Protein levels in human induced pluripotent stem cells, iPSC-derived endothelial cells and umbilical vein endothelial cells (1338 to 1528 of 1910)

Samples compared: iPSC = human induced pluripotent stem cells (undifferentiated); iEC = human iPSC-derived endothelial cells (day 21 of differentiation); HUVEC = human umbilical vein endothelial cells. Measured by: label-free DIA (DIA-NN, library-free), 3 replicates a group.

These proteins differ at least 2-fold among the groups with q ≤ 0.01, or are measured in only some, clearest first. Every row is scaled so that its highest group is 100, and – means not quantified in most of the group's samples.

gene	iPSC	iEC	HUVEC
SPATS2	25	60	100
HIRA	100	24	42
SAR1B	25	92	100
PRKACA/PRKACB	33	85	100
EHHADH	24	80	100
SNRNP200	100	35	26
REEP5	22	81	100
EXOSC8	100	32	25
PELP1	100	30	26
MTFR1L	26	100	65
URB2	100	26	25
HAUS8	100	22	23
THAP1	100	21	–
EHMT2	100	23	29
PRKDC	100	28	29
DHX15	100	34	28
CABIN1	100	22	54
TMEM165	27	100	45
MAP4K3	100	97	21
BNIP2	28	82	100
OGFR	25	49	100
SNRPD2	100	32	36
JMJD7	100	23	–
NCBP1	100	31	29
GTPBP4	100	28	24
TOR1B	28	100	93
SNRPD1	100	34	26
IMPDH1	21	73	100
STING1	–	17	100
WDR18	100	32	27
CHPF	32	100	–
MAP1LC3A	25	100	64
MAN1B1	28	100	61
TWF2	25	85	100
WDR1	24	95	100
ISCA1	100	24	79
PRKCI	100	27	23
TCAF2	–	29	100
RHBDF1	–	24	100
MCL1	100	39	28
ARHGEF7	29	100	83
BYSL	100	29	31
CDC37	29	62	100
ZNF775	100	22	–
THY1	100	19	–
SEH1L	100	30	27
RBBP4	100	35	28
SIRT1	100	25	–
ERG28	100	43	23
ERBIN	30	100	69
SRSF9	100	28	29
MAPKAPK3	100	22	38
CNNM3	100	28	26
RNPS1	100	35	26
CARS2	44	100	27
RBM39	100	38	29
SETDB1	100	26	33
CNTNAP5	24	100	46
NUP160	100	37	28
POMGNT1	56	100	23
ECI2	39	28	100
GIT2	25	100	89
MFSD3	100	33	23
TOLLIP	32	80	100
SRSF6	100	39	25
NOL7	100	29	28
THOC1	100	33	24
COA7	100	28	29
CDC73	100	42	25
TRIM22	23	38	100
PEDS1	25	61	100
SMCHD1	100	30	29
DCAF5	24	100	97
ANP32E	100	60	28
ACTL6A	100	33	33
LPCAT1	100	28	34
DDX5	100	30	28
LYAR	100	26	29
EIF1	23	95	100
ILF2	100	32	26
GNL3	100	28	34
PAK2	25	93	100
NUP188	100	36	27
RAC2/RAC3/RAC1	28	55	100
NDUFB4	28	29	100
CRTAP	27	100	75
ZBTB2	100	29	23
IK	100	34	27
RAPGEF2	29	93	100
RBM34	100	34	24
THOC6	100	34	23
HNRNPA0	100	38	23
NPM3	100	32	29
PLXNA2	–	19	100
AMPD2	24	100	28
CHTOP	100	32	30
ACAT2	100	44	25
SORL1	100	27	–
DDX59	100	51	25
PLEKHG3	100	27	–
HNRNPAB	100	30	30
RPL7L1	100	24	27
SCYL1	26	100	79
RBM19	100	28	30
FRMD6	27	100	91
CBX3	100	25	30
NPM1	100	40	29
SNAP91/PICALM	32	100	69
PDP1	28	82	100
EYA3	100	27	42
POLR2B	100	38	30
SNX6	29	73	100
PEX1	100	28	35
RIDA	100	32	31
SAFB2	100	24	32
ABT1	100	30	30
ARHGAP10	25	70	100
JAG1	25	100	38
LMNB1	100	36	24
PPP2R5B	28	78	100
MAP2K6	100	29	28
SEC61G	26	100	88
ELMOD2	100	66	31
CORO7	24	57	100
ZC3H14	100	28	26
RRP7A	100	35	29
CUL4B	30	46	100
XPNPEP1	24	75	100
NDUFB7	25	28	100
DNAJC13	33	99	100
CUL5	29	100	90
TMF1	28	100	78
WDR12	100	29	27
TRIOBP	31	75	100
SSR3	32	100	77
CTBP2	100	36	33
FERMT2	26	100	52
SLC25A24	30	100	52
TBL1X/TBL1XR1	100	44	26
BIN1	26	66	100
PRPF8	100	35	29
MAT2B	32	52	100
SERPINE2	39	100	28
EMSY	100	31	32
HADHA	34	90	100
U2SURP	100	38	29
CSPG4	24	100	–
CDC42BPB	33	100	89
UBE2S	100	–	26
SF3B1	100	39	28
TASOR2	100	40	25
DCTN1	34	92	100
NFATC1	25	44	100
RRP1	100	34	26
ZZEF1	29	67	100
PHF14	100	29	27
SNRNP27	100	29	35
SEC24B	35	100	91
SRP9	100	33	34
WDR33	100	29	29
PYCR1	69	100	26
MAP1S	28	60	100
DDX17	100	33	30
DSP	74	100	31
LUC7L	100	31	44
RBM27	100	34	29
RRBP1	31	100	63
TTF1	100	28	–
SYMPK	100	33	31
ARHGEF40	100	55	26
ARHGEF17	–	100	34
NOP2	100	30	27
ARHGAP29	–	25	100
ACAD8	100	29	27
HSD17B7	100	40	27
CXXC1	100	27	28
ACTR3	31	100	100
CRK	27	99	100
POTEI	30	77	100
SLC35E1	33	100	84
SUPT6H	100	34	30
SLC35D2	27	100	75
MPC2	30	100	54
GRAMD2B	26	100	–
UBA7	–	18	100
STAG1	100	28	27
PRKCG/PRKCA	29	82	100
SETD2	100	26	31
TBC1D23	28	100	89
H2BC12/H2BC12L/H2BC4	100	40	28
RBM6	100	27	32